Title: Mouse gastruloid proteome across five days of development from embryonic stem cells (1 to 240 of 960)

Mouse embryonic stem cells carrying Brachyury and SOX17 fluorescent reporters were aggregated in small numbers in U-bottomed wells and grown as gastruloids, three-dimensional aggregates that break symmetry and form derivatives of all three germ layers, much like the gastrulating embryo. After 48 hours the aggregates received a pulse of CHIR99021, a GSK3 inhibitor that activates Wnt signalling. Whole aggregates were collected at 0, 48, 72, 96 and 120 hours. The 0 h point is the starting stem cells, grown on gelatin in serum with LIF and not yet aggregated.

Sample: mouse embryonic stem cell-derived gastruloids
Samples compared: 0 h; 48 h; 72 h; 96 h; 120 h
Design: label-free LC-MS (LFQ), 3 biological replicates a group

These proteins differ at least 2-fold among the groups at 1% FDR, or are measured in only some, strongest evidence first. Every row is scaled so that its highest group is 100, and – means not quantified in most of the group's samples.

gene	accession	name	0 h	48 h	72 h	96 h	120 h
Rbp1	Q00915	Retinol-binding protein 1	2	3	35	100	89
Esrrb	Q61539	Steroid hormone receptor ERR2	100	<1	1	<1	–
Myof	Q69ZN7	Myoferlin	100	16	2	1	2
Crabp2	P22935	Cellular retinoic acid-binding protein 2	3	10	15	19	100
Ahnak	E9Q616	AHNAK nucleoprotein	100	5	1	1	<1
Serpinh1	P19324	Serpin H1	24	5	25	59	100
Dnmt3b	O88509	DNA (cytosine-5)-methyltransferase 3B	9	100	81	35	13
H1-0	P10922	Histone H1.0	31	2	14	36	100
Gstp2	P46425	Glutathione S-transferase P 2	6	100	12	4	5
Nes	Q6P5H2	Nestin	–	6	65	100	86
Tet1	Q3URK3	Methylcytosine dioxygenase TET1	100	21	9	8	5
Hspb1	P14602	Heat shock protein beta-1	100	53	17	10	8
Ptk7	Q8BKG3	Inactive tyrosine-protein kinase 7	13	28	53	85	100
Macroh2a2	Q8CCK0	Core histone macro-H2A.2	23	5	11	37	100
Dpysl2	O08553	Dihydropyrimidinase-related protein 2	12	18	35	69	100
Dpysl5	Q9EQF6	Dihydropyrimidinase-related protein 5	7	8	34	72	100
Ly75	Q60767	Lymphocyte antigen 75	100	3	2	8	15
Tuba3a	P05214	Tubulin alpha-3 chain	100	39	21	10	9
Lmna	P48678	Prelamin-A/C	100	8	3	4	3
Gcna	A0A1D9BZF0	Germ cell nuclear acidic protein	100	8	9	5	3
Fn1	P11276	Fibronectin	50	8	3	24	100
Pfkp	Q9WUA3	ATP-dependent 6-phosphofructokinase, platelet type	100	42	17	13	16
Myo18a	Q9JMH9	Unconventional myosin-XVIIIa	100	3	2	5	9
Slc7a3	P70423	Cationic amino acid transporter 3	39	100	15	13	6
Myo1c	Q9WTI7	Unconventional myosin-Ic	100	45	25	12	13
Lhpp	Q9D7I5	Phospholysine phosphohistidine inorganic pyrophosphate phosphatase	–	6	31	80	100
Tgm2	P21981	Protein-glutamine gamma-glutamyltransferase 2	100	5	–	–	8
Cth	Q8VCN5	Cystathionine gamma-lyase	100	48	20	18	15
Cbr3	Q8K354	Carbonyl reductase [NADPH] 3	18	100	76	44	20
Dnmt3l	Q9CWR8	DNA (cytosine-5)-methyltransferase 3-like	65	100	39	16	7
Fabp3	P11404	Fatty acid-binding protein, heart	100	18	15	12	6
Lama1	P19137	Laminin subunit alpha-1	100	–	–	–	5
Baz1a	O88379	Bromodomain adjacent to zinc finger domain protein 1A	100	9	6	19	11
Txnip	Q8BG60	Thioredoxin-interacting protein	100	20	15	17	14
Zyx	Q62523	Zyxin	15	30	86	100	88
H1f10	Q80ZM5	H1 histone family, member X	39	14	27	64	100
Oat	P29758	Ornithine aminotransferase, mitochondrial	19	28	70	100	73
Smtnl2	Q8CI12	Smoothelin-like protein 2	80	29	11	25	100
Utf1	Q6J1H4	Undifferentiated embryonic cell transcription factor 1	58	100	41	17	10
Arid3b	Q9Z1N7	AT-rich interactive domain-containing protein 3B	16	22	24	59	100
Hp1bp3	Q3TEA8	Heterochromatin protein 1-binding protein 3	19	6	21	39	100
Msi1	Q61474	RNA-binding protein Musashi homolog 1	14	9	32	57	100
Peg3	Q3URU2	Paternally-expressed gene 3 protein	6	19	13	100	39
Rbpj	P31266	Recombining binding protein suppressor of hairless	100	59	26	19	24
Ncam1	P13595	Neural cell adhesion molecule 1	8	–	17	12	100
Gclm	O09172	Glutamate--cysteine ligase regulatory subunit	33	100	67	32	16
Fads2	Q9Z0R9	Acyl-CoA 6-desaturase	19	100	73	79	80
Mvp	Q9EQK5	Major vault protein	73	100	46	13	6
Cd9	P40240	CD9 antigen	100	29	10	8	–
Pak1	O88643	Serine/threonine-protein kinase PAK 1	19	56	74	96	100
Fth1	P09528	Ferritin heavy chain	27	100	43	20	13
Zfp980	Q4VA13	OTTMUSG00000011070 protein	100	50	35	14	7
Atp1b1	P14094	Sodium/potassium-transporting ATPase subunit beta-1	100	57	41	27	15
Grsf1	Q8C5Q4	G-rich sequence factor 1	16	26	38	99	100
Fblim1	Q71FD7	Filamin-binding LIM protein 1	100	22	33	24	15
Cpt1a	P97742	Carnitine O-palmitoyltransferase 1, liver isoform	100	31	35	20	13
Bcam	Q9R069	Basal cell adhesion molecule	100	9	6	–	6
Slc2a3	P32037	Solute carrier family 2, facilitated glucose transporter member 3	99	12	23	28	100
Pycard	Q9EPB4	Apoptosis-associated speck-like protein containing a CARD	100	49	49	41	12
Crabp1	P62965	Cellular retinoic acid-binding protein 1	30	14	10	17	100
Dnmt3a	O88508	DNA (cytosine-5)-methyltransferase 3A	22	100	67	35	27
Ephx1	Q9D379	Epoxide hydrolase 1	100	50	27	19	14
H1-4	P43274	Histone H1.4	47	14	52	70	100
Hmgb3	O54879	High mobility group protein B3	17	30	37	76	100
Cul7	Q8VE73	Cullin-7	11	42	76	82	100
Flot1	O08917	Flotillin-1	100	–	–	11	15
Igf2bp3	Q9CPN8	Insulin-like growth factor 2 mRNA-binding protein 3	26	39	51	78	100
Zfp57	Q8C6P8	Zinc finger protein 57	100	53	10	20	17
Ckb	Q04447	Creatine kinase B-type	100	32	22	22	18
Slc38a4	Q8R1S9	Sodium-coupled neutral amino acid transporter 4	100	57	11	14	14
Top2b	Q64511	DNA topoisomerase 2-beta	33	24	37	68	100
Cobl	Q5NBX1	Protein cordon-bleu	100	12	10	–	5
Usp28	Q5I043	Ubiquitin carboxyl-terminal hydrolase 28	100	86	24	18	18
Gstp1	P19157	Glutathione S-transferase P 1	36	100	65	43	26
Nid1	P10493	Nidogen-1	100	6	–	–	10
Hspg2	Q05793	Basement membrane-specific heparan sulfate proteoglycan core protein	100	10	15	15	35
Macroh2a1	Q9QZQ8	Core histone macro-H2A.1	63	14	20	53	100
Fbxo2	Q80UW2	F-box only protein 2	100	39	20	15	–
Kit	P05532	Mast/stem cell growth factor receptor Kit	100	–	11	16	27
Upp1	P52624	Uridine phosphorylase 1	100	55	24	23	19
Irgm1	Q60766	Immunity-related GTPase family M protein 1	14	100	40	39	25
Nqo1	Q64669	NAD(P)H dehydrogenase [quinone] 1	28	100	65	33	20
Pou5f1	P20263	POU domain, class 5, transcription factor 1	78	69	100	72	13
Enpp3	Q6DYE8	Ectonucleotide pyrophosphatase/phosphodiesterase family member 3	39	100	48	24	14
Lrp2	A2ARV4	Low-density lipoprotein receptor-related protein 2	28	100	28	10	22
Dppa4	Q8CCG4	Developmental pluripotency-associated protein 4	100	88	29	18	21
Plcd1	Q8R3B1	1-phosphatidylinositol 4,5-bisphosphate phosphodiesterase delta-1	63	100	47	10	16
Mest	Q07646	Mesoderm-specific transcript protein	15	55	31	27	100
Bcar1	Q61140	Breast cancer anti-estrogen resistance protein 1	15	100	40	31	30
Plcg2	Q8CIH5	1-phosphatidylinositol 4,5-bisphosphate phosphodiesterase gamma-2	21	100	81	60	53
Tubb2b	Q9CWF2	Tubulin beta-2B chain	100	43	23	28	44
Rbpms2	Q8VC52	RNA-binding protein with multiple splicing 2	39	100	62	40	21
H1-6	Q07133	Histone H1t	47	100	60	40	15
Gpx1	P11352	Glutathione peroxidase 1	22	100	63	63	73
Pgm1	Q9D0F9	Phosphoglucomutase-1	72	23	28	66	100
Flnb	Q80X90	Filamin-B	100	37	29	28	34
Ak4	Q9WUR9	Adenylate kinase 4, mitochondrial	100	36	18	20	36
Alox15	P39654	Polyunsaturated fatty acid lipoxygenase ALOX15	–	–	13	100	52
Dppa5a	Q9CQS7	Developmental pluripotency-associated protein 5A	100	60	22	17	20
Pomp	Q9CQT5	Proteasome maturation protein	20	100	88	57	42
Cep55	Q8BT07	Centrosomal protein of 55 kDa	100	43	22	27	40
Pcbp4	P57724	Poly(rC)-binding protein 4	21	37	68	75	100
Rbm3	O89086	RNA-binding protein 3	21	55	77	96	100
Pecam1	Q08481	Platelet endothelial cell adhesion molecule	100	33	22	–	12
Ptbp2	Q91Z31	Polypyrimidine tract-binding protein 2	12	45	62	100	97
Cltb	Q6IRU5	Clathrin light chain B	100	37	17	–	–
Pipox	Q9D826	Peroxisomal sarcosine oxidase	100	83	61	41	28
Ptgr1	Q91YR9	Prostaglandin reductase 1	27	100	74	45	31
Asns	Q61024	Asparagine synthetase [glutamine-hydrolyzing]	100	29	31	41	42
Prtg	Q2EY15	Protogenin	–	12	25	47	100
Acsf2	Q8VCW8	Medium-chain acyl-CoA ligase ACSF2, mitochondrial	100	26	23	20	33
Itpk1	Q8BYN3	Inositol-tetrakisphosphate 1-kinase	100	21	26	25	29
Hmga2	P52927	High mobility group protein HMGI-C	29	–	14	27	100
Septin1	P42209	Septin-1	100	62	14	12	–
Ddah2	Q99LD8	Putative hydrolase DDAH2	100	27	25	32	50
Hmgcs1	Q8JZK9	Hydroxymethylglutaryl-CoA synthase, cytoplasmic	31	100	68	66	65
Mov10	P23249	Putative helicase MOV-10	100	44	19	21	30
Slc2a1	P17809	Solute carrier family 2, facilitated glucose transporter member 1	22	62	37	41	100
Setd6	Q9CWY3	N-lysine methyltransferase SETD6	100	19	23	–	–
Crmp1	P97427	Dihydropyrimidinase-related protein 1	23	82	86	79	100
Idh2	P54071	Isocitrate dehydrogenase [NADP], mitochondrial	100	34	33	45	67
Kif1a	P33173	Kinesin-like protein KIF1A	24	57	100	65	41
Pxdn	Q3UQ28	Peroxidasin homolog	11	28	39	58	100
Inpp5d	Q9ES52	Phosphatidylinositol 3,4,5-trisphosphate 5-phosphatase 1	47	100	27	–	16
Aldh1b1	Q9CZS1	Aldehyde dehydrogenase X, mitochondrial	100	28	14	10	19
L1td1	Q587J6	LINE-1 type transposase domain-containing protein 1	100	91	79	61	21
Map7	O88735	Ensconsin	100	27	17	–	17
Sh3bgrl	Q9JJU8	Adapter Sh3bgrl	18	51	67	65	100
Fasn	P19096	Fatty acid synthase	35	81	97	100	87
Slc1a4	O35874	Neutral amino acid transporter A	35	23	53	100	63
Lrp1	Q91ZX7	Prolow-density lipoprotein receptor-related protein 1	15	29	40	66	100
Hoxb9	P20615	Homeobox protein Hox-B9	–	–	–	11	100
Npl	Q9DCJ9	N-acetylneuraminate lyase	100	20	13	13	27
Mex3a	G3UYU0	Mex3 RNA binding family member A	15	17	21	35	100
Rnf17	Q99MV7	RING finger protein 17	92	100	44	15	–
Anln	Q8K298	Anillin	100	66	45	27	30
Zfp997	Q3ULF1	Uncharacterized protein	100	89	31	14	16
Anxa5	P48036	Annexin A5	35	22	24	51	100
Plod1	Q9R0E2	Procollagen-lysine,2-oxoglutarate 5-dioxygenase 1	100	17	16	21	27
AU018091	Q66JW0	Expressed sequence AU018091	100	48	16	–	–
Map2k6	P70236	Dual specificity mitogen-activated protein kinase kinase 6	45	24	30	52	100
Pyst3	Q8K1S9	Dual specificity protein phosphatase	100	42	27	23	23
Arg1	Q61176	Arginase-1	–	–	–	11	100
Cemip2	Q5FWI3	Cell surface hyaluronidase	35	100	30	25	28
Gfpt2	Q9Z2Z9	Glutamine--fructose-6-phosphate aminotransferase [isomerizing] 2	100	55	34	35	31
Myo10	F8VQB6	Unconventional myosin-X	22	100	92	17	–
Nfatc2ip	O09130	NFATC2-interacting protein	100	51	30	25	21
Gja1	P23242	Gap junction alpha-1 protein	25	100	98	50	72
Sox2	P48432	Transcription factor SOX-2	100	36	17	12	31
Emb	P21995	Embigin	23	100	78	70	46
Gtf2i	Q9ESZ8	General transcription factor II-I	35	33	61	81	100
Cldn4	O35054	Claudin-4	100	26	15	–	–
Decr1	Q9CQ62	2,4-dienoyl-CoA reductase [(3E)-enoyl-CoA-producing], mitochondrial	53	19	35	67	100
Rhox5	P52651	Homeobox protein Rhox5	40	100	60	27	17
Tubb3	Q9ERD7	Tubulin beta-3 chain	70	100	53	24	19
Anxa3	O35639	Annexin A3	39	17	28	84	100
Tdh	Q8K3F7	L-threonine 3-dehydrogenase, mitochondrial	100	42	37	23	19
Pafah1b2	Q61206	Platelet-activating factor acetylhydrolase IB subunit alpha2	29	31	39	75	100
Rbmxl2	Q9DAE2		100	61	32	21	17
Lama5	Q61001	Laminin subunit alpha-5	54	18	78	100	100
Anxa6	P14824	Annexin A6	100	59	39	36	33
Hmgn5	Q9JL35	High mobility group nucleosome-binding domain-containing protein 5	20	47	66	100	84
Pck2	Q8BH04	Phosphoenolpyruvate carboxykinase [GTP], mitochondrial	100	23	57	85	68
Myo1e	E9Q634	Unconventional myosin-Ie	100	55	41	28	27
P4ha1	Q60715	Prolyl 4-hydroxylase subunit alpha-1	75	23	25	53	100
Stat3	P42227	Signal transducer and activator of transcription 3	100	46	28	34	29
Hmgn2	P09602	Non-histone chromosomal protein HMG-17	48	12	56	53	100
Gpa33	Q9JKA5	Cell surface A33 antigen	97	100	24	21	28
Aldh5a1	Q8BWF0	Succinate-semialdehyde dehydrogenase, mitochondrial	77	25	41	74	100
Uap1l1	Q3TW96	UDP-N-acetylhexosamine pyrophosphorylase-like protein 1	100	27	76	100	87
Blvrb	Q923D2	Flavin reductase (NADPH)	45	100	74	58	30
Cbx2	P30658	Chromobox protein homolog 2	17	31	69	72	100
Usp48	Q3V0C5	Ubiquitin carboxyl-terminal hydrolase 48	100	40	38	30	34
Shmt2	Q9CZN7	Serine hydroxymethyltransferase, mitochondrial	100	46	35	44	53
Greb1l	B9EJV3	GREB1-like protein	–	–	–	11	100
Hmces	Q8R1M0	Abasic site processing protein HMCES	100	25	27	35	37
Nodal	P43021	Nodal	26	26	100	24	12
Cfl2	P45591	Cofilin-2	31	40	55	95	100
Lactb2	Q99KR3	Endoribonuclease LACTB2	100	39	35	37	37
Fah	P35505	Fumarylacetoacetase	25	26	34	100	76
Bst2	Q8R2Q8	Bone marrow stromal antigen 2	43	100	56	38	18
Llgl2	Q3TJ91	LLGL scribble cell polarity complex component 2	100	24	26	14	27
Wdtc1	Q80ZK9	WD and tetratricopeptide repeats protein 1	100	65	33	27	24
Acadm	P45952	Medium-chain specific acyl-CoA dehydrogenase, mitochondrial	100	62	43	42	32
Hscb	Q8K3A0	Iron-sulfur cluster co-chaperone protein HscB	100	16	–	–	–
P4ha2	Q60716	Prolyl 4-hydroxylase subunit alpha-2	81	21	37	39	100
Apoe	P08226	Apolipoprotein E	100	29	43	20	16
Dbn1	Q9QXS6	Drebrin	33	29	52	64	100
Sod2	P09671	Superoxide dismutase [Mn], mitochondrial	100	63	42	37	26
Mtf2	Q02395	Metal-response element-binding transcription factor 2	100	36	28	29	32
Tst	P52196	Thiosulfate sulfurtransferase	100	29	16	20	22
Selenoh	Q3UQA7	Selenoprotein H	23	86	79	93	100
Hk1	P17710	Hexokinase-1	100	42	32	32	38
Marcks	P26645	Myristoylated alanine-rich C-kinase substrate	20	74	75	100	69
Prcp	Q7TMR0	Lysosomal Pro-X carboxypeptidase	30	87	100	83	65
Txnrd1	Q9JMH6	Thioredoxin reductase 1, cytoplasmic	33	100	87	90	58
Ftl1	P29391	Ferritin light chain 1	100	55	56	35	24
Cyp51a1	Q8K0C4	Lanosterol 14-alpha demethylase	35	95	98	93	100
Krt18	P05784	Keratin, type I cytoskeletal 18	53	41	21	56	100
Lamp2	P17047	Lysosome-associated membrane glycoprotein 2	39	28	51	86	100
Dock7	Q8R1A4	Dedicator of cytokinesis protein 7	30	45	57	69	100
G3bp2	P97379	Ras GTPase-activating protein-binding protein 2	41	100	65	42	34
Sorl1	O88307	Sortilin-related receptor	100	26	34	22	22
Crip2	Q9DCT8	Cysteine-rich protein 2	48	100	89	69	32
Plec	Q9QXS1	Plectin	100	48	44	38	34
Soat1	Q61263	Sterol O-acyltransferase 1	31	37	100	97	87
Prkar2a	P12367	cAMP-dependent protein kinase type II-alpha regulatory subunit	75	26	31	48	100
Tuba4a	P68368	Tubulin alpha-4A chain	99	100	87	61	35
Cand2	Q6ZQ73	Cullin-associated NEDD8-dissociated protein 2	30	51	72	78	100
Dppa2	Q9CWH0	Developmental pluripotency-associated protein 2	89	100	49	28	40
Pml	Q60953	Protein PML	51	100	56	39	34
Rps6ka3	P18654	Ribosomal protein S6 kinase alpha-3	41	34	50	93	100
Wiz	O88286	Protein Wiz	28	32	60	74	100
Acsl4	Q9QUJ7	Long-chain-fatty-acid--CoA ligase 4	36	100	56	33	31
Scml2	B1AVB2	Scm polycomb group protein like 2	100	26	21	29	23
Acaa2	Q8BWT1	3-ketoacyl-CoA thiolase, mitochondrial	100	44	30	35	40
Dohh	Q99LN9	Deoxyhypusine hydroxylase	36	100	74	60	49
Ass1	P16460	Argininosuccinate synthase	100	46	50	52	33
Hibadh	Q99L13	3-hydroxyisobutyrate dehydrogenase, mitochondrial	100	42	29	39	38
Mapre2	Q8R001	Microtubule-associated protein RP/EB family member 2	30	100	92	71	73
Arhgap35	Q91YM2	Rho GTPase-activating protein 35	29	54	76	100	83
Gldc	Q91W43	Glycine dehydrogenase (decarboxylating), mitochondrial	100	80	64	53	42
Ero1a	Q8R180	ERO1-like protein alpha	100	47	38	48	84
Acot9/Acot10	Q9R0X4	Acyl-coenzyme A thioesterase 9, mitochondrial	100	58	38	36	30
Amdhd2	Q8JZV7	N-acetylglucosamine-6-phosphate deacetylase	100	20	44	52	60
Prxl2a	Q9CYH2	Peroxiredoxin-like 2A	100	29	48	39	50
Rlim	Q9WTV7	E3 ubiquitin-protein ligase RLIM	28	84	100	46	27
Bcat2	O35855	Branched-chain-amino-acid aminotransferase, mitochondrial	83	100	71	50	36
Usp26	Q99MX1	Ubiquitin carboxyl-terminal hydrolase 26	100	77	82	56	35
Stmn2	P55821	Stathmin-2	100	58	34	40	30
Smarca1	Q6PGB8	SWI/SNF-related matrix-associated actin-dependent regulator of chromatin subfamily A member 1	26	36	48	77	100
Abcc4	E9Q236	ATP-binding cassette sub-family C member 4	97	100	84	23	20
Pclaf	Q9CQX4	PCNA-associated factor	24	79	87	100	76
Gnpnat1	Q9JK38	Glucosamine 6-phosphate N-acetyltransferase	100	72	47	42	37
Dut	Q9CQ43	Deoxyuridine 5'-triphosphate nucleotidohydrolase	33	100	96	88	75
Lap3	Q9CPY7	Cytosol aminopeptidase	100	52	45	41	49
Pura	P42669	Transcriptional activator protein Pur-alpha	100	62	31	25	36
Sfn	O70456	14-3-3 protein sigma	100	63	40	30	29
Maged1	Q9QYH6	Melanoma-associated antigen D1	29	100	77	71	66
Iqgap2	Q3UQ44	Ras GTPase-activating-like protein IQGAP2	92	26	43	77	100

The naive pluripotency factors Esrrb and Tet1 peak at 0 h and fall sharply by 48 h, while the de novo methylation machinery (Dnmt3b, Dnmt3l) peaks at 48 h, as expected for an epiblast-like transition. Nestin is not detected at 0 h and rises to a peak at 96 h. Crabp2, histone H1.0 and macroH2A.2 peak at 120 h. Because the 0 h cells were cultured in serum in two dimensions while later points are serum-free aggregates, part of the 0 h difference, such as high Ahnak, Lamin A/C and myoferlin, may reflect culture conditions rather than developmental stage.